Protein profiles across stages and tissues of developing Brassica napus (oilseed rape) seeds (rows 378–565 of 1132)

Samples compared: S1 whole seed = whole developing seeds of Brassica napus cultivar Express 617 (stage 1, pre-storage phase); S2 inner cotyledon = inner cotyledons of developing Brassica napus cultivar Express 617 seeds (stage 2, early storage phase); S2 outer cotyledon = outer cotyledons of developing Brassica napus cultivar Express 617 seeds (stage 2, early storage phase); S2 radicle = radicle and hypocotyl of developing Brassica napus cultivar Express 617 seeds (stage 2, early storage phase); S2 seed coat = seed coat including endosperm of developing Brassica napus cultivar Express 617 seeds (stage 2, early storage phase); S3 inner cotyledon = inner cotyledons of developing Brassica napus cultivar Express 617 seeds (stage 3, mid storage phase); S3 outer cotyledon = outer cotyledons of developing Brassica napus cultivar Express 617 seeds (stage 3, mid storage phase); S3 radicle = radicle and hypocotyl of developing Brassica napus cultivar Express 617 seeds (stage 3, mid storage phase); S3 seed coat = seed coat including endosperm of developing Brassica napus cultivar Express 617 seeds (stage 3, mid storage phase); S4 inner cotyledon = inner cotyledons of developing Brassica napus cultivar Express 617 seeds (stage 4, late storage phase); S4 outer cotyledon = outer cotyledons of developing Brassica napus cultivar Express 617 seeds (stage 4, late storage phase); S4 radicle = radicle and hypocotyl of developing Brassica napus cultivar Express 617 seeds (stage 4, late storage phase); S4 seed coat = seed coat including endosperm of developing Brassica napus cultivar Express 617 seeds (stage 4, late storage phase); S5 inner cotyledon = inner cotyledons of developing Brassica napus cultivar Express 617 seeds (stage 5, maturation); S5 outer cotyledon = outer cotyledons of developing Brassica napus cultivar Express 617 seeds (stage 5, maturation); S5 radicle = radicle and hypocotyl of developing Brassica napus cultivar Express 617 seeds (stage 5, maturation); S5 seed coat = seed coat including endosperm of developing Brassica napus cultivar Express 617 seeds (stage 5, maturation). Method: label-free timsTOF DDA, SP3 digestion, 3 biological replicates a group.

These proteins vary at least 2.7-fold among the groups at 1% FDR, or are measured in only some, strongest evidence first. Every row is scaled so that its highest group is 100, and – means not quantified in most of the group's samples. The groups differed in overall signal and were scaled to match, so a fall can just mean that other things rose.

gene or accession	name	S1 whole seed	S2 inner cotyledon	S2 outer cotyledon	S2 radicle	S2 seed coat	S3 inner cotyledon	S3 outer cotyledon	S3 radicle	S3 seed coat	S4 inner cotyledon	S4 outer cotyledon	S4 radicle	S4 seed coat	S5 inner cotyledon	S5 outer cotyledon	S5 radicle	S5 seed coat
A04p04210.1_BnaDAR		57	77	100	71	57	80	84	71	57	98	91	77	74	13	24	–	38
C05p63730.1_BnaDAR	XP_013637989.1 NADP-dependent alkenal double bond reductase P1-like	32	37	55	69	30	62	83	68	36	84	80	48	51	44	32	9	100
A05p13210.1_BnaDAR	XP_009143993.1 ent-kaurenoic acid oxidase 2	34	15	8	83	61	43	40	91	96	42	49	100	58	33	13	43	–
A07p28610.1_BnaDAR	XP_009104688.1 dehydrin ERD14	54	7	10	29	60	–	8	24	100	–	–	–	100	–	–	–	–
A08p21070.1_BnaDAR		59	79	82	68	40	66	57	58	25	34	39	64	10	48	29	100	38
A01p33570.1_BnaDAR	XP_009109612.1 beta-glucosidase 19	23	–	–	–	–	–	–	14	–	23	23	83	9	100	76	97	61
A03p29000.1_BnaDAR		41	100	86	71	28	66	59	41	47	11	12	–	17	–	–	–	–
A05p01930.1_BnaDAR	XP_009142714.1 4-alpha-glucanotransferase DPE2	92	28	21	38	97	35	45	63	97	40	66	34	100	–	23	17	36
A01p04170.1_BnaDAR	AID60138.1 altered xyloglucan 8	–	–	8	8	–	16	17	9	–	41	40	25	–	100	66	22	12
C07p12240.1_BnaDAR	XP_013750064.1 beta-amylase 1, chloroplastic	78	12	12	12	79	18	12	19	89	22	8	19	100	–	–	–	–
A01p18380.1_BnaDAR		62	53	36	39	97	33	45	28	100	13	–	12	70	12	11	18	26
A09p20040.1_BnaDAR		61	28	10	28	57	45	30	31	65	24	49	23	90	83	79	77	100
C03p45340.1_BnaDAR	XP_013629344.1 ubiquitin carboxyl-terminal hydrolase 13-like isoform X1	100	28	37	21	64	21	23	8	48	14	9	–	48	–	12	10	11
C03p52900.1_BnaDAR	XP_013629662.1 plastidial pyruvate kinase 1, chloroplastic	40	79	90	81	48	85	88	96	42	87	100	97	48	16	16	27	25
A06p13920.1_BnaDAR		7	–	–	–	–	–	–	17	7	20	30	25	37	57	82	76	100
C02p03090.1_BnaDAR	XP_013620574.1 staphylococcal nuclease domain-containing protein 1-like	23	73	70	93	24	70	83	97	30	84	100	90	26	26	40	45	50
A06p07990.1_BnaDAR	XP_013645354.1 universal stress protein PHOS32-like	42	15	15	22	37	16	16	17	33	30	13	35	32	93	97	100	55
A01p10450.1_BnaDAR	XP_013726195.1 magnesium-chelatase subunit ChlI-1, chloroplastic	34	86	100	83	24	74	77	35	36	23	36	–	11	–	–	–	–
A04p12010.1_BnaDAR		100	44	53	58	86	47	47	48	97	62	49	61	72	11	15	27	29
A04p30250.1_BnaDAR		38	93	94	100	14	58	61	52	20	24	18	17	14	–	8	–	–
A06p01550.1_BnaDAR	XP_009147658.1 probable 2-oxoglutarate-dependent dioxygenase AOP1	–	9	–	–	79	7	10	–	89	–	–	–	100	–	–	–	–
A09p53290.1_BnaDAR	XP_009116784.1 (+)-neomenthol dehydrogenase	40	8	9	16	42	17	9	18	48	35	32	27	100	45	30	38	45
A07p37830.1_BnaDAR	XP_009105826.1 peroxidase 12	30	22	23	16	24	26	27	22	24	28	28	32	40	34	31	30	100
A01p13400.1_BnaDAR	XP_013725493.1 L-ascorbate oxidase homolog	20	52	61	51	7	62	62	64	–	28	54	70	10	39	25	100	–
A02p22280.1_BnaDAR		22	100	91	57	8	52	61	27	21	34	24	–	23	–	–	–	–
A09p27610.1_BnaDAR		100	–	–	–	92	–	–	–	95	7	–	–	81	–	–	–	20
A01p23010.1_BnaDAR	XP_009148429.1 alpha-amylase 1	49	12	16	11	57	12	6	19	67	16	15	27	74	–	–	26	100
A01p21400.1_BnaDAR	XP_009146383.1 outer envelope pore protein 16-2, chloroplastic	–	12	13	13	–	39	47	43	–	72	71	91	20	89	64	62	100
C01p02720.1_BnaDAR	XP_013599286.1 cytochrome P450 84A1	–	18	9	16	18	47	46	49	–	100	68	84	–	–	21	–	12
A03p44920.1_BnaDAR	XP_013736724.1 serine--glyoxylate aminotransferase isoform X1	34	76	90	82	45	100	86	69	38	93	94	90	43	–	13	–	11
A07p44510.1_BnaDAR	XP_013650278.1 succinate-semialdehyde dehydrogenase, mitochondrial	36	29	28	41	35	43	44	51	30	72	71	74	42	83	100	89	93
A09p51020.1_BnaDAR	No Annotation	–	–	–	–	–	7	11	8	9	21	11	68	10	82	92	90	100
A09p66130.1_BnaDAR	XP_009118402.1 L-ascorbate peroxidase 1, cytosolic	98	83	88	77	100	80	66	80	85	71	78	88	100	19	27	16	72
A03p05730.1_BnaDAR	XP_013728197.1 uncharacterized protein LOC106431901	8	41	51	31	–	60	48	36	–	82	51	15	–	100	82	37	–
C03p38460.1_BnaDAR	XP_013684384.1 S-adenosylmethionine synthase-like	74	79	92	71	83	100	81	68	84	77	78	62	84	20	27	17	42
C02p43520.1_BnaDAR		42	91	88	85	40	90	99	75	36	95	100	80	38	32	30	25	18
C03p01660.1_BnaDAR	XP_022554172.1 monodehydroascorbate reductase 2	75	18	12	36	62	26	26	27	84	17	12	–	100	–	–	–	42
A06p28430.1_BnaDAR	XP_009150123.2 ribonuclease TUDOR 2	75	82	90	100	89	94	89	82	84	51	33	28	74	–	–	–	15
A02p20270.1_BnaDAR		8	–	–	–	–	–	–	–	–	35	13	16	8	64	75	100	54
A07p27560.1_BnaDAR	XP_013592836.1 glutathione S-transferase U19	33	25	25	30	37	33	28	32	35	36	41	30	42	89	87	100	93
A09p35010.1_BnaDAR	XP_013644554.1 bifunctional aspartokinase/homoserine dehydrogenase 1, chloroplastic	65	78	100	88	70	78	94	42	63	56	24	12	60	–	–	9	–
A03p40940.1_BnaDAR	XP_009135608.2 protein DMR6-LIKE OXYGENASE 1-like	47	68	55	51	60	63	66	50	56	100	95	95	92	–	12	–	40
A07p37100.1_BnaDAR		52	9	–	–	59	–	13	10	55	23	55	–	100	33	31	–	80
A04p07420.1_BnaDAR	XP_013742700.1 clathrin light chain 3	8	69	55	64	9	67	69	71	39	100	90	48	50	48	72	62	79
A06p35260.1_BnaDAR	XP_009150971.1 probable 6-phosphogluconolactonase 5	100	–	8	–	75	–	–	–	83	–	–	–	35	–	–	–	–
A01p13030.1_BnaDAR		96	77	87	90	66	100	60	72	40	26	36	17	54	17	–	14	68
C07p07420.1_BnaDAR	XP_013703795.1 glycine-rich RNA-binding protein-like	–	24	22	33	16	41	45	40	16	51	72	58	17	100	86	89	52
A06p41780.1_BnaDAR	XP_009152026.1 alpha-mannosidase At3g26720	20	18	18	20	35	40	34	23	35	43	40	29	51	71	58	41	100
A09p05890.1_BnaDAR		–	–	–	–	–	20	25	21	–	70	52	85	33	98	100	71	95
C09p67200.1_BnaDAR	XP_013609933.1 annexin D6	79	19	7	11	100	13	9	–	83	–	–	–	87	–	–	–	20
A01p08540.1_BnaDAR	XP_009128635.1 xaa-Pro dipeptidase	100	16	15	24	64	9	9	26	87	51	40	29	69	44	54	40	81
C01p04710.1_BnaDAR	XP_013735232.1 UDP-glycosyltransferase 73B3 isoform X2	–	–	–	–	–	–	–	–	–	13	9	15	–	100	95	86	72
A08p24040.1_BnaDAR		31	21	21	30	21	24	18	26	25	38	31	61	20	84	100	96	45
A02p11900.1_BnaDAR	XP_009127250.1 low-temperature-induced 65 kDa protein	–	–	–	–	–	–	–	–	–	–	–	9	–	74	73	72	100
A07p08370.1_BnaDAR		9	9	29	9	19	30	19	20	9	26	22	–	18	66	78	72	100
A03p15140.1_BnaDAR	XP_009132473.2 glutamate synthase 1	75	90	76	73	66	55	28	35	68	31	35	24	100	16	11	–	40
C02p29360.1_BnaDAR	XP_020890861.1 late embryogenesis abundant protein At3g53040	–	–	–	–	–	–	–	8	–	27	–	57	–	100	92	78	78
A03p41690.1_BnaDAR		–	15	9	24	–	43	40	38	–	100	62	51	18	82	52	26	29
A03p26730.1_BnaDAR		55	56	100	76	38	73	48	55	33	20	19	–	27	17	16	–	13
C01p28900.1_BnaDAR	ABB55260.1 late embryogenesis-abundant protein	11	–	–	–	–	–	–	–	–	5	–	37	–	63	53	100	43
A01p29750.1_BnaDAR	XP_013673660.1 gibberellin 20 oxidase 4-like	41	25	23	14	81	21	16	12	86	–	–	–	100	–	–	–	23
A09p46170.1_BnaDAR	XP_013678072.1 protein fluG-like	17	18	20	17	–	39	30	11	–	13	–	–	–	66	100	62	85
C04p70050.1_BnaDAR	XP_013634063.1 probable pectinesterase/pectinesterase inhibitor 16	6	–	–	–	29	–	–	–	65	–	7	–	100	–	–	–	21
C05p08510.1_BnaDAR	XP_013640922.1 glutathione S-transferase U17	57	46	43	25	93	47	32	34	98	43	45	19	100	36	35	23	39
A09p53480.1_BnaDAR	XP_013711813.1 bifunctional L-3-cyanoalanine synthase/cysteine synthase C1, mitochondrial-like	100	17	26	32	87	28	9	10	86	12	13	18	94	–	15	26	13
C01p30310.1_BnaDAR	XP_013584790.1 casein kinase II subunit alpha-2	100	49	50	62	87	46	51	65	96	42	30	39	100	20	14	12	43
C02p05820.1_BnaDAR	XP_013619471.1 PREDICTED: uncharacterized protein LOC106325968	56	20	18	19	47	36	37	18	45	82	68	36	67	100	84	45	47
A09p25550.1_BnaDAR	XP_009114497.1 oxygen-evolving enhancer protein 3-2, chloroplastic	52	81	68	67	64	75	77	92	62	81	94	100	87	65	81	13	28
C04p56170.1_BnaDAR		14	–	–	7	21	–	–	16	27	10	–	14	25	42	100	57	76
A03p49170.1_BnaDAR	XP_009136699.2 pyruvate, phosphate dikinase 1, chloroplastic	–	–	–	–	11	–	–	–	12	–	–	10	62	98	96	87	100
A06p38180.1_BnaDAR		16	100	94	59	15	69	62	47	15	53	50	13	16	–	–	–	–
A08p02460.1_BnaDAR	XP_013655534.1 myrosinase-binding protein 2	–	–	–	–	–	–	–	–	–	15	10	8	–	100	94	43	26
A08p24500.1_BnaDAR		26	18	10	18	19	9	10	11	16	13	–	–	–	85	100	66	57
A02p10050.1_BnaDAR	XP_009127069.2 thiamine thiazole synthase, chloroplastic	21	56	65	68	28	70	67	65	22	86	100	54	29	56	54	50	51
A02p38300.1_BnaDAR		55	100	80	57	36	74	46	57	46	20	9	14	23	13	18	20	22
A09p10410.1_BnaDAR	XP_013661417.1 NAD-dependent malic enzyme 1, mitochondrial isoform X1	80	65	67	60	92	61	72	67	79	50	51	36	100	41	22	10	70
A05p34680.1_BnaDAR		100	84	91	79	77	58	75	72	79	52	32	41	61	–	12	14	22
A04p32280.1_BnaDAR	No Annotation	–	–	–	–	–	–	–	–	–	15	10	38	–	100	87	73	76
A08p23860.1_BnaDAR	XP_009109504.1 V-type proton ATPase subunit a3	83	46	34	46	100	44	42	36	68	34	39	24	69	12	22	10	29
C03p25910.1_BnaDAR	XP_022553227.1 chromatin structure-remodeling complex protein SYD-like	17	100	97	60	7	37	39	25	–	9	–	–	–	–	–	–	–
A05p01750.1_BnaDAR		16	91	99	65	36	100	79	61	17	62	69	32	25	–	–	–	–
A05p00520.1_BnaDAR	XP_013747529.1 probable glutamyl endopeptidase, chloroplastic isoform X1	100	91	98	67	83	77	72	45	87	43	55	17	74	–	–	–	21
A10p28820.1_BnaDAR	XP_013715733.1 aspartyl protease AED3-like	38	55	50	52	34	68	63	58	26	84	82	80	26	89	100	92	56
A04p11660.1_BnaDAR	XP_009139806.1 cysteine--tRNA ligase 2, cytoplasmic	100	88	77	81	74	92	95	67	76	47	48	47	92	–	–	24	20
A01p02740.1_BnaDAR		59	65	65	58	64	61	68	63	72	78	100	87	83	21	14	–	64
A04p33720.1_BnaDAR		86	67	64	100	62	84	61	63	78	78	77	75	97	18	45	10	31
C06p11500.1_BnaDAR	XP_013640283.1 dihydrolipoyllysine-residue acetyltransferase component 5 of pyruvate dehydrogenase complex, chloroplastic	34	89	100	90	54	85	87	82	51	95	94	81	49	43	60	28	37
A06p04340.1_BnaDAR	XP_009147956.1 phosphomethylethanolamine N-methyltransferase	86	–	–	–	84	9	–	–	92	–	–	–	100	–	–	–	–
A09p27290.1_BnaDAR	XP_013606454.1 hydroxymethylglutaryl-CoA synthase	47	77	70	100	78	83	94	100	37	85	64	69	37	16	15	–	23
A03p31630.1_BnaDAR	XP_013629346.1 conserved oligomeric Golgi complex subunit 4	83	19	29	27	93	26	29	21	100	12	12	–	70	–	–	–	–
A07p39380.1_BnaDAR	XP_013685445.1 conserved oligomeric Golgi complex subunit 3-like	92	39	32	61	93	25	51	46	100	20	12	25	90	–	–	–	–
A01p05160.1_BnaDAR		53	94	100	59	37	79	88	64	35	84	55	54	28	26	12	15	15
A03p41100.1_BnaDAR	XP_013736453.1 presequence protease 1, chloroplastic/mitochondrial	47	75	100	56	53	61	69	41	31	58	51	30	40	28	13	40	35
A02p25310.1_BnaDAR		51	84	76	97	61	100	97	93	64	95	94	73	64	–	–	–	18
A08p35840.1_BnaDAR	XP_009110969.2 protein TIC110, chloroplastic	33	96	89	66	43	100	85	53	53	49	55	62	41	14	21	28	18
C02p55510.1_BnaDAR	XP_013677604.1 alpha-glucan phosphorylase 1-like isoform X1	92	62	65	77	100	74	80	84	92	83	83	83	97	42	51	27	47
A03p11210.1_BnaDAR		–	–	–	–	–	–	–	–	–	–	–	–	11	80	100	63	93
A03p05070.1_BnaDAR		61	25	18	24	65	18	19	34	70	51	53	29	91	53	89	69	100
C04p38070.1_BnaDAR	XP_013636012.1 beta-galactosidase isoform X2	78	15	10	26	65	23	20	22	78	30	32	38	100	21	16	10	43
A10p29610.1_BnaDAR	XP_009122290.1 late embryogenesis abundant protein 46	–	–	–	–	–	–	–	–	–	13	9	10	–	88	100	83	49
A05p15890.1_BnaDAR		9	–	–	–	13	–	–	11	13	10	18	39	15	100	58	100	64
A03p50320.1_BnaDAR	XP_013737189.1 poly(U)-specific endoribonuclease-B-like	100	–	8	–	66	–	–	–	60	–	–	–	45	–	–	–	–
BNapus_Darmor_BZH_scaffold_170p00020.1_B	NP_001302539.1 dehydrin ERD10-like	25	–	–	34	63	–	–	29	79	–	–	–	100	–	–	13	13
C07p37780.1_BnaDAR	XP_013687486.1 ABC transporter B family member 19-like	9	72	84	100	27	61	49	32	9	–	–	–	–	–	–	–	–
C01p18580.1_BnaDAR		100	35	41	–	85	43	42	–	65	17	40	–	38	8	24	–	–
A05p13740.1_BnaDAR		39	89	95	93	39	85	93	100	20	51	64	46	39	–	–	31	11
A05p34210.1_BnaDAR	XP_013699336.1 probable protein phosphatase 2C 39	–	–	–	–	–	–	–	–	–	10	–	–	9	75	100	84	73
A07p24980.1_BnaDAR	XP_009104243.1 putative ABC transporter C family member 15 isoform X1	100	9	9	16	46	9	9	10	15	11	12	–	9	–	–	–	–
A06p37610.1_BnaDAR		81	35	18	26	87	27	22	10	83	16	12	–	100	–	–	–	13
A01p18610.1_BnaDAR	XP_009143453.2 protochlorophyllide reductase B, chloroplastic	37	94	100	80	21	80	87	50	25	32	32	–	20	–	–	–	–
A07p44380.1_BnaDAR	XP_022545203.1 nuclear-pore anchor	34	100	76	69	29	56	28	42	37	9	8	–	41	19	13	18	51
C08p36370.1_BnaDAR	XP_013605528.1 probable polygalacturonase isoform X1	28	54	57	53	50	100	82	63	37	99	79	94	52	28	13	24	22
A06p48080.1_BnaDAR	XP_009101816.1 probable cysteine protease RD21B	100	18	17	25	60	27	25	19	77	27	25	41	65	31	15	48	62
A08p08930.1_BnaDAR	XP_013715072.1 caffeic acid 3-O-methyltransferase	16	35	9	8	60	12	–	10	100	–	–	–	89	–	–	–	17
A02p20480.1_BnaDAR	XP_009128158.1 dehydrin ERD14	58	24	25	37	89	17	25	28	100	10	11	19	100	–	–	–	12
A03p43770.1_BnaDAR		79	91	86	72	85	68	78	70	95	67	80	65	100	13	35	30	96
C07p40500.1_BnaDAR	XP_013599427.1 probable nucleolar protein 5-1	33	83	70	70	20	73	70	76	19	39	45	32	24	63	72	100	62
A01p10930.1_BnaDAR	XP_009132293.1 periodic tryptophan protein 1 homolog	–	18	9	9	–	9	–	–	–	–	–	–	–	100	61	60	55
C02p63730.1_BnaDAR	XP_013620183.1 annexin D2	56	42	32	13	100	21	27	24	95	–	–	–	99	–	–	–	42
A02p12930.1_BnaDAR	XP_009127374.1 methionine S-methyltransferase	100	–	–	15	89	8	–	8	64	–	–	–	71	–	–	–	23
A03p07180.1_BnaDAR	XP_013623198.1 UDP-glucose 6-dehydrogenase 3	96	60	78	77	97	79	84	70	100	80	66	58	96	14	14	31	35
A02p34540.1_BnaDAR	XP_009129509.1 probable alpha-galactosidase B isoform X1	68	–	–	8	51	8	12	18	51	50	30	30	100	88	82	74	35
C05p35800.1_BnaDAR	XP_013584336.1 1-Cys peroxiredoxin PER1	–	–	–	21	–	–	–	26	–	32	30	74	11	70	78	76	100
A06p44980.1_BnaDAR	XP_009101410.1 cysteine proteinase inhibitor 5	28	13	19	13	57	32	20	21	68	32	32	46	82	16	–	31	100
A02p23930.1_BnaDAR	XP_009128462.1 protein ILITYHIA	100	75	85	83	83	72	59	77	81	58	55	45	70	17	26	61	62
A09p18070.1_BnaDAR	XP_033135473.1 E3 ubiquitin-protein ligase UPL1-like	89	51	49	44	89	51	36	44	76	39	25	27	72	85	77	86	100
A10p02150.1_BnaDAR		12	92	100	74	18	64	75	50	24	37	27	–	34	–	–	–	–
C06p24280.1_BnaDAR	XP_022560989.1 H/ACA ribonucleoprotein complex subunit 4-like	74	96	97	85	37	89	78	86	46	52	50	60	21	61	60	100	56
C03p55830.1_BnaDAR	XP_013629752.1 nuclear cap-binding protein subunit 1	59	100	90	63	59	55	77	53	56	21	24	15	53	21	–	12	22
A08p23470.1_BnaDAR	XP_009109459.1 glutathione hydrolase 1	5	–	–	–	32	–	–	–	47	–	–	–	65	–	–	–	100
C05p57840.1_BnaDAR	XP_013585643.1 phenylalanine ammonia-lyase 4 isoform X2	23	24	22	60	61	62	72	70	76	82	97	71	100	–	20	–	37
C09p61190.1_BnaDAR	XP_013720944.1 probable endo-1,3(4)-beta-glucanase ARB_01444 isoform X1	27	7	–	–	19	–	–	8	26	9	–	15	30	25	12	20	100
A03p49630.1_BnaDAR	XP_013741348.1 outer envelope pore protein 16-2, chloroplastic-like	–	–	–	18	–	29	29	52	–	57	68	88	17	100	76	56	74
A02p41710.1_BnaDAR		81	56	87	100	85	70	80	65	94	59	70	57	90	–	16	–	43
A09p36880.1_BnaDAR	XP_013662614.1 probable methyltransferase PMT24	100	49	51	63	79	41	39	55	88	20	30	19	34	–	–	–	11
A02p20390.1_BnaDAR		39	18	19	41	43	47	32	40	47	51	63	52	60	100	76	60	91
A03p48180.1_BnaDAR	XP_009136601.1 GDP-mannose 4,6 dehydratase 2	100	34	15	51	76	30	30	53	88	20	26	33	83	13	–	20	63
BNapus_Darmor_BZH_scaffold_38p01250.1_Bn	XP_009126493.2 beta-glucosidase BoGH3B	20	26	19	26	20	31	32	25	24	85	62	66	20	100	94	85	63
A06p02130.1_BnaDAR	XP_018515539.2 jacalin-related lectin 34 isoform X2	99	–	–	–	100	–	–	–	90	–	–	–	70	–	–	10	–
A01p30580.1_BnaDAR		45	–	–	–	47	–	–	–	72	–	10	–	100	–	–	–	18
C05p01960.1_BnaDAR	XP_013697557.1 coproporphyrinogen-III oxidase 1, chloroplastic-like	40	85	77	61	33	100	73	62	29	78	87	39	18	51	31	13	37
C04p28270.1_BnaDAR	XP_013632177.1 aspartic proteinase A2	–	–	–	17	–	19	19	53	–	49	70	90	10	100	64	86	95
A01p03670.1_BnaDAR	XP_009108292.1 probable alkaline/neutral invertase B	65	69	46	78	79	72	65	86	67	100	68	84	66	16	–	–	13
A01p26740.1_BnaDAR		25	38	35	25	27	58	70	47	25	99	81	79	41	100	81	38	91
A03p43680.1_BnaDAR	XP_013628839.1 leucine-rich repeat extensin-like protein 4	100	19	19	13	67	20	–	21	73	18	12	15	72	17	–	29	55
A05p21400.1_BnaDAR		–	–	–	–	–	–	–	–	–	–	–	–	24	40	49	11	100
C09p18660.1_BnaDAR	XP_013613232.1 GMP synthase [glutamine-hydrolyzing]	100	78	82	75	86	67	63	44	57	26	16	26	42	–	–	21	18
C05p18900.1_BnaDAR		25	51	56	77	35	55	69	100	15	24	13	22	9	–	–	–	–
A07p28680.1_BnaDAR	XP_033132011.1 NADP-dependent malic enzyme 4, chloroplastic	43	59	67	60	32	90	80	74	33	100	81	77	27	71	81	51	22
A01p06290.1_BnaDAR	XP_009126483.1 aspartate aminotransferase, chloroplastic	74	81	91	89	88	93	87	95	93	91	76	57	100	56	36	17	67
C04p50740.1_BnaDAR	XP_013614558.1 probable glucose-1-phosphate adenylyltransferase large subunit, chloroplastic	25	91	82	65	35	100	97	68	23	74	67	37	12	–	–	–	13
A04p25310.1_BnaDAR	XP_013744417.1 beta-galactosidase 9-like	74	8	–	23	50	25	17	54	63	77	37	82	71	73	42	50	100
A06p11540.1_BnaDAR	XP_013641495.1 pentatricopeptide repeat-containing protein At1g15480, mitochondrial	100	84	67	78	66	73	66	72	45	13	14	–	36	–	16	34	29
C01p52180.1_BnaDAR		–	–	–	–	–	–	–	–	–	10	–	43	–	100	97	89	83
A04p02380.1_BnaDAR	XP_009138937.1 citrate synthase 2, peroxisomal	23	26	27	9	70	18	9	–	83	–	–	–	100	–	–	–	83
A06p01810.1_BnaDAR	No Annotation	100	–	–	–	91	–	–	–	37	–	–	–	8	–	–	–	–
C03p79770.1_BnaDAR	XP_013621706.1 NASP-related protein sim3-like	39	100	68	75	41	62	60	55	54	31	21	29	54	30	14	27	12
C04p02590.1_BnaDAR	No Annotation	–	–	–	–	–	–	–	–	–	–	–	–	–	72	100	49	7
A03p16690.1_BnaDAR	XP_013683286.1 internal alternative NAD(P)H-ubiquinone oxidoreductase A2, mitochondrial	–	–	–	–	–	–	–	–	–	–	–	–	9	84	92	92	100
A02p09050.1_BnaDAR		–	–	–	–	–	–	–	–	–	–	–	–	6	–	–	–	100
A03p61580.1_BnaDAR	XP_013719625.1 tocopherol cyclase, chloroplastic	–	20	14	21	13	37	34	24	24	68	62	76	26	77	74	63	100
A06p18320.1_BnaDAR	XP_009149736.1 serine/arginine-rich splicing factor SR34A	54	62	48	58	26	46	55	38	11	22	54	41	16	92	100	66	23
A06p46110.1_BnaDAR	XP_013698000.1 ornithine aminotransferase, mitochondrial-like	100	–	–	–	94	9	9	–	70	–	–	–	65	–	15	18	26
C03p02980.1_BnaDAR	XP_013626915.1 nucleolin 1-like	100	44	46	38	94	32	50	13	95	55	42	27	85	31	56	27	34
A01p32890.1_BnaDAR		–	–	–	–	–	–	–	48	–	11	7	80	–	40	27	100	33
A03p28380.1_BnaDAR	XP_009134125.1 isoamylase 3, chloroplastic	73	50	44	75	74	67	53	70	78	95	93	100	72	11	32	31	27
C06p32190.1_BnaDAR	XP_013721155.1 dehydrin ERD14-like	16	–	–	25	35	9	18	10	79	15	16	12	100	–	–	–	13
A06p48900.1_BnaDAR	EFH45124.1 calcium-binding EF hand family protein	–	–	–	–	–	–	–	–	–	12	15	15	–	60	82	58	100
A05p08150.1_BnaDAR	AUN86458.1 ascorbate biosynthesis-related protein	27	29	19	33	24	37	32	40	48	67	52	64	56	73	100	84	94
A02p12660.1_BnaDAR		–	–	–	–	–	–	–	13	–	32	29	61	8	100	76	72	68
A01p34270.1_BnaDAR		100	–	–	–	97	–	–	–	71	–	–	–	71	–	–	–	12
A06p48550.1_BnaDAR	XP_013644950.1 probable cinnamyl alcohol dehydrogenase 9	100	63	66	22	72	51	55	9	65	22	14	–	30	–	–	–	–
A05p19020.1_BnaDAR	No Annotation	100	–	–	–	83	–	–	–	50	–	–	–	15	–	–	–	–
A09p47620.1_BnaDAR	XP_009116144.1 structural maintenance of chromosomes protein 1	29	100	79	48	11	68	54	13	15	7	–	–	23	–	–	–	–
A07p38260.1_BnaDAR	XP_013592092.1 patellin-1-like	42	77	73	35	96	67	69	30	100	67	26	12	–	–	–	–	–
A06p35540.1_BnaDAR	NP_197859.4 Transducin/WD40 repeat-like superfamily protein	51	100	94	64	42	66	87	56	49	29	22	16	39	–	–	–	–
A01p26030.1_BnaDAR	XP_009150492.1 protein PLASTID TRANSCRIPTIONALLY ACTIVE 16, chloroplastic	–	100	89	67	17	65	76	39	15	44	33	–	18	–	–	–	–
C08p28640.1_BnaDAR	XP_013730248.1 uncharacterized protein LOC106433955	82	–	17	24	100	12	–	–	99	–	11	–	87	–	–	–	–
A05p03250.1_BnaDAR	XP_009142877.1 citrate synthase 3, peroxisomal	60	15	15	22	60	28	24	25	57	31	44	32	71	79	74	56	100
C08p22110.1_BnaDAR	XP_013710964.1 aldehyde dehydrogenase family 2 member B7, mitochondrial	100	47	54	30	85	39	38	33	85	40	39	21	100	42	27	11	55
A01p09600.1_BnaDAR	XP_009130695.1 RGG repeats nuclear RNA binding protein B	29	100	87	88	41	67	75	80	35	68	57	65	16	54	67	75	58
A10p20130.1_BnaDAR	No Annotation	100	–	–	–	70	–	–	–	58	–	–	–	7	–	–	–	–
A07p40490.1_BnaDAR	XP_013649956.1 pentatricopeptide repeat-containing protein At1g74850, chloroplastic	–	92	100	50	–	46	47	10	–	–	–	–	–	–	–	–	–
A07p24920.1_BnaDAR	XP_013648274.1 methylenetetrahydrofolate reductase 1-like	75	30	40	56	92	40	28	34	91	28	33	35	100	16	30	19	27
A01p17870.1_BnaDAR	XP_022550511.1 glutamic acid-rich protein-like isoform X1	69	100	89	71	61	90	60	75	46	53	53	47	78	38	17	15	28
A07p26100.1_BnaDAR		100	68	48	66	95	36	40	66	100	30	36	34	81	–	16	14	14
C01p05470.1_BnaDAR	XP_022550217.1 alpha-aminoadipic semialdehyde synthase isoform X2	50	–	–	–	100	–	–	–	86	14	–	–	95	48	61	8	44
A03p01670.1_BnaDAR	XP_009130823.1 acyl-CoA-binding domain-containing protein 6	64	21	36	38	83	30	27	45	100	39	52	17	99	–	12	–	10